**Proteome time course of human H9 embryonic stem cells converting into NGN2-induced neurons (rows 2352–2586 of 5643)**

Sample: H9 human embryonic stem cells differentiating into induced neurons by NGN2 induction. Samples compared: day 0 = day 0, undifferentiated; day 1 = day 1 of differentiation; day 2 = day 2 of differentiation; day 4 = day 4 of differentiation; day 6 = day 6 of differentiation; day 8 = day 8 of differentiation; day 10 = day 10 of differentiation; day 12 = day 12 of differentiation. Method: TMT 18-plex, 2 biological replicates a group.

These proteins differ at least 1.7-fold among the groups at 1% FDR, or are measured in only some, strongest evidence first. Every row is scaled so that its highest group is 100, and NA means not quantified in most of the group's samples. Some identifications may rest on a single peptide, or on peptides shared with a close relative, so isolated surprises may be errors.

symbol,protein_name,day 0,day 1,day 2,day 4,day 6,day 8,day 10,day 12
MYO19,Unconventional myosin-XIX,83,100,92,67,52,51,42,32
SH3PXD2A,SH3 and PX domain-containing protein 2A,41,37,55,59,70,65,93,100
MBOAT1,Membrane-bound glycerophospholipid O-acyltransferase 1,94,100,87,58,50,41,32,37
CRBN,Protein cereblon,34,34,45,64,66,80,100,78
UTP25,U3 small nucleolar RNA-associated protein 25 homolog,100,82,68,62,42,41,39,35
SLC6A17,Sodium-dependent neutral amino acid transporter SLC6A17,33,92,61,30,44,43,75,100
OMA1,"Metalloendopeptidase OMA1, mitochondrial",100,87,78,66,51,47,43,38
ATP7A,Copper-transporting ATPase 1,33,50,61,79,86,85,99,100
NADK2,"NAD kinase 2, mitochondrial",26,32,40,79,82,100,93,84
PITPNA,Phosphatidylinositol transfer protein alpha isoform,46,33,35,55,68,85,92,100
TGFBRAP1,Transforming growth factor-beta receptor-associated protein 1,38,41,47,71,83,96,95,100
PAPOLG,Poly(A) polymerase gamma,100,87,69,55,52,47,42,37
MIB2,E3 ubiquitin-protein ligase MIB2,33,43,59,93,88,94,93,100
PPP6R2,Serine/threonine-protein phosphatase 6 regulatory subunit 2,36,49,65,80,84,89,100,96
URGCP,Up-regulator of cell proliferation,46,100,59,38,37,40,40,41
NUFIP2,FMR1-interacting protein NUFIP2,100,84,56,41,38,41,40,41
AHCTF1,Protein ELYS,100,57,49,44,40,38,30,32
MAGEE1,Melanoma-associated antigen E1,100,59,36,31,30,37,43,40
TRMT1,tRNA (guanine(26)-N(2))-dimethyltransferase,100,78,47,38,39,36,32,38
RAB11FIP2,Rab11 family-interacting protein 2,36,49,64,85,86,73,90,100
CCDC90B,"Coiled-coil domain-containing protein 90B, mitochondrial",33,34,41,87,100,80,83,81
STAM2,Signal transducing adapter molecule 2,41,37,40,51,55,81,100,80
MTCL2,Microtubule cross-linking factor 2,38,55,93,89,100,91,96,93
TP53I3,Quinone oxidoreductase PIG3,47,38,39,100,87,83,93,84
ARHGAP42,Rho GTPase-activating protein 42,31,46,60,100,97,79,85,95
SNX29,Sorting nexin-29,37,60,84,80,96,100,93,92
PDIA5,Protein disulfide-isomerase A5,100,37,40,50,61,30,25,26
CCDC88A,Girdin,38,40,52,71,76,79,94,100
PCIF1,mRNA (2'-O-methyladenosine-N(6)-)-methyltransferase,38,43,57,65,74,98,100,99
ABCB11,Bile salt export pump,28,94,94,80,93,79,100,99
SCMH1,Polycomb protein SCMH1,24,61,100,96,72,64,61,47
EFR3A,Protein EFR3 homolog A,53,80,100,98,70,48,39,40
RPL21,Large ribosomal subunit protein eL21,100,67,48,41,35,40,38,33
CIB1,Calcium and integrin-binding protein 1,99,100,79,50,42,51,40,31
REXO4,RNA exonuclease 4,100,53,39,37,34,31,31,39
RASSF3,Ras association domain-containing protein 3,100,74,71,41,57,33,29,29
HINT2,Adenosine 5'-monophosphoramidase HINT2,33,39,57,76,94,94,100,97
ACACB,Acetyl-CoA carboxylase 2,100,76,61,36,36,40,38,39
TST,Thiosulfate sulfurtransferase,35,55,100,84,64,74,58,48
ENGASE,Cytosolic endo-beta-N-acetylglucosaminidase,27,33,34,48,61,86,91,100
CDC25C,M-phase inducer phosphatase 3,72,100,97,67,79,48,43,38
C10orf53,UPF0728 protein C10orf53,32,35,48,60,86,82,92,100
UTP3,Something about silencing protein 10,100,69,55,51,44,30,28,34
RCN3,Reticulocalbin-3,81,100,66,38,30,38,35,42
ESCO1,N-acetyltransferase ESCO1,100,65,51,64,45,38,32,31
CTDSPL,CTD small phosphatase-like protein,100,75,56,31,37,38,41,44
RB1,Retinoblastoma-associated protein,38,56,84,86,100,90,100,94
GALNT11,Polypeptide N-acetylgalactosaminyltransferase 11,32,63,76,95,100,83,94,92
PEX11B,Peroxisomal membrane protein 11B,35,38,49,66,88,89,100,95
MTFP1,Mitochondrial fission process protein 1,100,73,65,51,42,34,34,27
THNSL1,Threonine synthase-like 1,38,42,53,92,97,100,98,93
PRX,Periaxin,21,100,94,39,34,28,31,27
HABP4,Intracellular hyaluronan-binding protein 4,36,36,51,64,75,77,92,100
GRB10,Growth factor receptor-bound protein 10,100,74,52,31,37,43,37,37
IPO13,Importin-13,38,49,57,66,76,90,92,100
MYO10,Unconventional myosin-X,37,67,60,100,90,66,53,43
CAPN2,Calpain-2 catalytic subunit,39,41,51,77,92,92,93,100
HTRA2,"Serine protease HTRA2, mitochondrial",39,44,65,89,89,100,100,91
LEMD3,Inner nuclear membrane protein Man1,95,100,83,57,50,41,40,40
AK7,Adenylate kinase 7,100,33,39,20,22,23,22,17
COBL,Protein cordon-bleu,87,100,70,52,33,27,24,20
DAXX,Death domain-associated protein 6,100,67,57,39,36,31,30,32
ZNF76,Zinc finger protein 76,34,69,84,98,100,88,93,89
PTBP1,Polypyrimidine tract-binding protein 1,100,66,63,60,54,42,40,34
FANCI,Fanconi anemia group I protein,90,83,100,76,76,43,45,39
PCDHB10,Protocadherin beta-10,44,52,32,61,65,72,90,100
YRDC,Threonylcarbamoyl-AMP synthase,100,83,59,54,46,44,39,38
GART,Trifunctional purine biosynthetic protein adenosine-3,100,86,75,56,48,45,40,39
RTTN,Rotatin,90,100,98,71,57,41,36,40
CDR2,Cerebellar degeneration-related protein 2,100,72,52,35,48,36,33,33
SNCB,Beta-synuclein,93,100,81,51,32,44,61,67
IMP4,U3 small nucleolar ribonucleoprotein protein IMP4,100,91,69,62,55,32,27,41
BID,BH3-interacting domain death agonist,100,69,43,31,34,39,37,37
NGDN,Neuroguidin,100,91,66,68,61,30,23,52
PREPL,Prolyl endopeptidase-like,38,45,52,100,91,88,75,75
KLHL21,Kelch-like protein 21,76,100,92,59,45,55,38,30
YWHAE,14-3-3 protein epsilon,34,49,50,59,70,96,100,87
ASRGL1,Isoaspartyl peptidase/L-asparaginase,33,52,77,59,74,87,100,82
NUSAP1,Nucleolar and spindle-associated protein 1,45,100,69,36,41,66,72,52
TARS1,"Threonine--tRNA ligase 1, cytoplasmic",100,86,63,40,39,43,40,42
COL7A1,Collagen alpha-1(VII) chain,40,42,22,33,66,78,82,100
RPL23,Large ribosomal subunit protein uL14,100,75,64,54,47,44,41,36
SESTD1,SEC14 domain and spectrin repeat-containing protein 1,38,39,47,59,72,65,77,100
BEND3,BEN domain-containing protein 3,100,81,57,60,62,47,37,43
FAT4,Protocadherin Fat 4,37,30,40,90,100,74,88,77
IL17RC,Interleukin-17 receptor C,31,40,66,66,79,95,99,100
ZNF618,Zinc finger protein 618,34,42,54,59,75,92,94,100
GFPT1,Glutamine--fructose-6-phosphate aminotransferase [isomerizing] 1,100,75,66,44,33,42,41,33
MTHFD2L,"Bifunctional methylenetetrahydrofolate dehydrogenase/cyclohydrolase 2, mitochondrial",38,45,50,69,80,98,100,98
HSPA14,Heat shock 70 kDa protein 14,100,90,79,67,62,39,39,46
TRAM2,Translocating chain-associated membrane protein 2,36,76,100,81,60,38,26,37
NT5C2,Cytosolic purine 5'-nucleotidase,50,45,34,44,62,73,81,100
C2CD2,C2 domain-containing protein 2,100,57,71,52,47,43,32,33
ATP1A4,Sodium/potassium-transporting ATPase subunit alpha-4,40,43,45,51,54,84,98,100
RPL23A,Large ribosomal subunit protein uL23,100,76,63,51,47,36,42,38
ATP1B3,Sodium/potassium-transporting ATPase subunit beta-3,100,90,94,80,66,43,43,38
SYT1,Synaptotagmin-1,93,39,41,46,67,55,73,100
UNG,Uracil-DNA glycosylase,100,81,54,56,61,38,40,46
IFFO2,Intermediate filament family orphan 2,25,100,65,38,33,47,59,66
MST1R,Macrophage-stimulating protein receptor,70,64,100,69,38,32,25,26
ZDHHC9,Palmitoyltransferase ZDHHC9,87,100,51,30,32,31,35,39
GALNT1,Polypeptide N-acetylgalactosaminyltransferase 1,79,100,96,80,77,41,35,46
PES1,Pescadillo homolog,100,64,42,41,37,30,29,31
LRBA,Lipopolysaccharide-responsive and beige-like anchor protein,91,100,89,64,49,38,35,35
NDUFA11,NADH dehydrogenase [ubiquinone] 1 alpha subcomplex subunit 11,37,44,41,58,64,85,94,100
ZBTB3,Zinc finger and BTB domain-containing protein 3,100,50,29,24,18,29,25,19
IDE,Insulin-degrading enzyme,100,95,90,61,50,49,45,39
ALDH2,"Aldehyde dehydrogenase, mitochondrial",39,45,53,61,63,96,100,91
BCL9L,B-cell CLL/lymphoma 9-like protein,95,68,69,100,82,59,48,37
ARL6IP5,PRA1 family protein 3,41,36,44,45,57,75,100,93
TGFBR1,TGF-beta receptor type-1,38,55,74,79,94,92,100,100
ARRB1,Beta-arrestin-1,48,42,33,30,41,63,78,100
TMEM143,Transmembrane protein 143,34,42,55,89,97,100,100,100
LTV1,Protein LTV1 homolog,100,69,45,61,59,39,33,31
RIMS4,Regulating synaptic membrane exocytosis protein 4,85,38,40,34,44,45,77,100
CLYBL,"Citramalyl-CoA lyase, mitochondrial",38,41,45,79,91,95,100,91
YAF2,YY1-associated factor 2,19,35,60,56,67,70,100,83
CPXM1,Probable carboxypeptidase X1,100,33,35,50,33,33,36,21
KIN,DNA/RNA-binding protein KIN17,100,71,58,49,50,37,43,46
ATR,Serine/threonine-protein kinase ATR,89,100,92,84,67,47,40,41
MOV10,Helicase MOV-10,76,100,96,85,71,65,49,37
ERCC1,DNA excision repair protein ERCC-1,30,46,76,95,100,74,66,96
NOC4L,Nucleolar complex protein 4 homolog,100,74,57,51,48,38,32,35
GABRA3,Gamma-aminobutyric acid receptor subunit alpha-3,100,50,63,23,40,50,76,65
ZNF462,Zinc finger protein 462,100,58,38,34,37,45,45,47
NDUFV3,"NADH dehydrogenase [ubiquinone] flavoprotein 3, mitochondrial",44,34,42,44,58,74,95,100
CAPN7,Calpain-7,37,50,61,87,86,99,100,80
SEPSECS,O-phosphoseryl-tRNA(Sec) selenium transferase,33,42,48,72,82,100,95,92
TJAP1,Tight junction-associated protein 1,93,100,98,68,66,59,41,36
PPFIBP2,Liprin-beta-2,100,76,58,44,36,37,37,44
RASSF2,Ras association domain-containing protein 2,55,38,55,70,96,100,90,74
MINDY3,Ubiquitin carboxyl-terminal hydrolase MINDY-3,37,44,51,52,57,77,90,100
RUFY2,RUN and FYVE domain-containing protein 2,39,46,49,66,66,81,100,97
PSMB9,Proteasome subunit beta type-9,100,93,63,52,41,33,36,23
DMAC2L,"ATP synthase subunit s, mitochondrial",40,41,47,73,80,94,100,90
ALAS1,"5-aminolevulinate synthase, non-specific, mitochondrial",100,84,61,39,33,38,39,32
NDUFA12,NADH dehydrogenase [ubiquinone] 1 alpha subcomplex subunit 12,45,39,42,56,63,79,87,100
EDEM3,ER degradation-enhancing alpha-mannosidase-like protein 3,37,54,85,98,100,83,85,81
PFN2,Profilin-2,36,36,38,51,62,90,100,93
NATD1,Protein NATD1,32,29,47,80,80,80,85,100
ROGDI,Protein rogdi homolog,38,45,56,58,70,79,90,100
PWP1,Periodic tryptophan protein 1 homolog,100,55,46,39,29,38,37,32
TTC3,E3 ubiquitin-protein ligase TTC3,31,43,53,82,89,79,85,100
TCEAL2,Transcription elongation factor A protein-like 2,100,82,94,65,46,30,33,38
NDUFB7,NADH dehydrogenase [ubiquinone] 1 beta subcomplex subunit 7,41,38,39,45,52,89,98,100
CDCA3,Cell division cycle-associated protein 3,91,100,77,37,44,36,38,35
POLD1,DNA polymerase delta catalytic subunit,100,77,83,67,62,51,45,38
MGMT,Methylated-DNA--protein-cysteine methyltransferase,49,29,32,37,33,77,100,33
IMPDH2,Inosine-5'-monophosphate dehydrogenase 2,100,83,70,52,44,37,35,35
MACROH2A1,Core histone macro-H2A.1,33,33,37,41,48,91,90,100
EML1,Echinoderm microtubule-associated protein-like 1,39,47,67,83,100,90,91,97
RAPH1,Ras-associated and pleckstrin homology domains-containing protein 1,40,40,50,70,88,82,100,97
TTC39A,Tetratricopeptide repeat protein 39A,31,100,99,66,38,43,37,38
NIPSNAP2,Protein NipSnap homolog 2,33,45,45,55,62,100,98,85
MPHOSPH10,U3 small nucleolar ribonucleoprotein protein MPP10,100,64,54,48,45,32,32,35
TNFRSF21,Tumor necrosis factor receptor superfamily member 21,100,57,50,71,46,42,35,27
PRIMPOL,DNA-directed primase/polymerase protein,33,60,88,95,98,100,93,77
SEPTIN6,Septin-6,37,39,48,55,70,78,100,92
LGALS1,Galectin-1,29,35,50,100,63,81,61,38
PHF3,PHD finger protein 3,100,70,58,63,58,38,39,42
TANGO2,Transport and Golgi organization protein 2 homolog,31,45,58,100,92,88,83,84
PHYKPL,5-phosphohydroxy-L-lysine phospho-lyase,39,47,66,100,94,93,90,81
FKBP14,Peptidyl-prolyl cis-trans isomerase FKBP14,43,90,100,56,39,36,33,31
B4GALT1,"Beta-1,4-galactosyltransferase 1",98,100,94,62,51,38,34,32
NXT2,NTF2-related export protein 2,100,86,78,65,53,49,40,31
DMWD,Dystrophia myotonica WD repeat-containing protein,35,51,49,64,83,98,96,100
ANKRD50,Ankyrin repeat domain-containing protein 50,35,38,42,50,50,84,100,86
POC1A,POC1 centriolar protein homolog A,100,84,86,55,58,43,40,39
DIMT1,Dimethyladenosine transferase,100,75,60,63,58,43,38,43
TICRR,Treslin,81,100,78,32,41,31,26,26
TENT4B,Terminal nucleotidyltransferase 4B,100,77,76,62,53,40,40,40
TMEM38B,Trimeric intracellular cation channel type B,22,69,98,100,99,73,58,85
PTPN18,Tyrosine-protein phosphatase non-receptor type 18,33,37,100,72,60,40,22,24
GSK3B,Glycogen synthase kinase-3 beta,34,45,48,53,60,72,85,100
SPIN2B,Spindlin-2B,58,43,36,56,58,100,84,82
CCDC14,Coiled-coil domain-containing protein 14,100,59,37,34,25,21,24,22
FTH1,Ferritin heavy chain,80,100,64,36,34,44,55,52
GALNS,N-acetylgalactosamine-6-sulfatase,38,43,60,88,87,98,94,100
DUSP15,Dual specificity protein phosphatase 15,33,31,36,71,74,84,93,100
CMBL,Carboxymethylenebutenolidase homolog,49,41,43,95,79,83,96,100
RPL6,Large ribosomal subunit protein eL6,100,76,57,47,41,46,43,34
RYBP,RING1 and YY1-binding protein,93,100,85,69,59,60,47,34
SRSF12,Serine/arginine-rich splicing factor 12,30,43,53,62,81,86,82,100
PARP4,Protein mono-ADP-ribosyltransferase PARP4,39,39,62,78,62,81,87,100
FN3KRP,Ketosamine-3-kinase,40,49,68,92,100,91,92,99
CCDC120,Coiled-coil domain-containing protein 120,75,100,37,29,30,39,43,51
RBM4B,RNA-binding protein 4B,34,31,47,60,74,89,89,100
SORBS1,Sorbin and SH3 domain-containing protein 1,38,90,100,58,49,53,55,61
RPIA,Ribose-5-phosphate isomerase,31,62,100,67,47,54,45,37
MYEF2,Myelin expression factor 2,31,36,39,56,74,74,82,100
SS18L1,Calcium-responsive transactivator,21,19,22,29,53,55,57,100
DRG1,Developmentally-regulated GTP-binding protein 1,100,82,68,61,56,37,41,45
ZNF280B,Zinc finger protein 280B,97,100,70,44,43,36,37,32
ARL6,ADP-ribosylation factor-like protein 6,33,38,41,49,61,87,100,95
TSPAN14,Tetraspanin-14,35,45,50,66,86,83,97,100
MEF2D,Myocyte-specific enhancer factor 2D,34,69,86,89,87,87,90,100
GPHN,Gephyrin,40,47,56,73,85,95,100,97
ADK,Adenosine kinase,40,45,58,84,87,100,98,96
SLC20A1,Sodium-dependent phosphate transporter 1,100,71,47,37,37,43,44,44
KIRREL1,Kin of IRRE-like protein 1,58,62,88,100,81,50,44,39
BCAS3,BCAS3 microtubule associated cell migration factor,36,43,55,76,79,100,95,81
DCTN3,Dynactin subunit 3,35,41,55,62,78,80,93,100
CBY1,Protein chibby homolog 1,100,71,63,52,44,38,29,30
ERF,ETS domain-containing transcription factor ERF,100,37,36,92,83,59,58,48
NR2C2,Nuclear receptor subfamily 2 group C member 2,33,49,56,75,85,95,91,100
FCSK,L-fucose kinase,39,42,53,81,88,94,91,100
JAK1,Tyrosine-protein kinase JAK1,100,46,45,40,39,31,37,36
DNMBP,Dynamin-binding protein,39,50,86,100,87,79,68,61
TAF1B,TATA box-binding protein-associated factor RNA polymerase I subunit B,100,79,71,63,58,35,43,45
CCDC91,Coiled-coil domain-containing protein 91,46,39,42,57,66,89,100,100
KHNYN,Protein KHNYN,37,59,78,93,92,98,97,100
PMS1,PMS1 protein homolog 1,100,80,65,56,54,45,42,37
IDI1,Isopentenyl-diphosphate Delta-isomerase 1,29,86,100,40,34,45,39,39
FBLL1,RNA 2'-O-methyltransferase FBLL1,85,100,77,54,60,29,26,59
BAZ2A,Bromodomain adjacent to zinc finger domain protein 2A,85,100,74,47,37,47,42,41
DNAAF2,Protein kintoun,100,89,57,47,46,41,40,41
PPIP5K1,Inositol hexakisphosphate and diphosphoinositol-pentakisphosphate kinase 1,39,38,41,53,64,75,83,100
WWOX,WW domain-containing oxidoreductase,47,35,67,77,82,100,89,72
CRTAP,Cartilage-associated protein,100,72,89,72,58,56,46,32
DNM2,Dynamin-2,40,47,64,71,77,89,97,100
ADGRV1,Adhesion G-protein coupled receptor V1,100,47,52,34,36,32,32,28
MAPRE3,Microtubule-associated protein RP/EB family member 3,37,59,82,79,72,73,87,100
RAB11A,Ras-related protein Rab-11A,66,100,90,71,84,30,23,59
QSER1,"Isoform of Q2KHR3, Glutamine and serine-rich protein 1",100,74,54,48,47,42,41,39
ANXA6,Annexin A6,40,49,99,100,94,90,82,64
DDX49,Probable ATP-dependent RNA helicase DDX49,100,72,46,54,47,36,35,39
UQCC6,Ubiquinol-cytochrome c reductase complex assembly factor 6,50,38,43,53,64,84,100,99
TMEM129,E3 ubiquitin-protein ligase TM129,100,78,85,46,43,52,49,38
BTN2A2,Butyrophilin subfamily 2 member A2,33,91,74,51,57,55,74,100
PUS7L,Pseudouridylate synthase PUS7L,100,91,74,52,49,46,41,41
FXYD6,FXYD domain-containing ion transport regulator 6,31,30,39,46,79,61,91,100
CGN,Cingulin,100,88,82,63,44,42,39,39
MOCS2,Molybdopterin synthase catalytic subunit,38,70,97,100,83,95,95,81
EXO1,Exonuclease 1,100,68,56,41,44,35,36,33
ACADVL,"Very long-chain specific acyl-CoA dehydrogenase, mitochondrial",41,44,54,87,94,100,97,84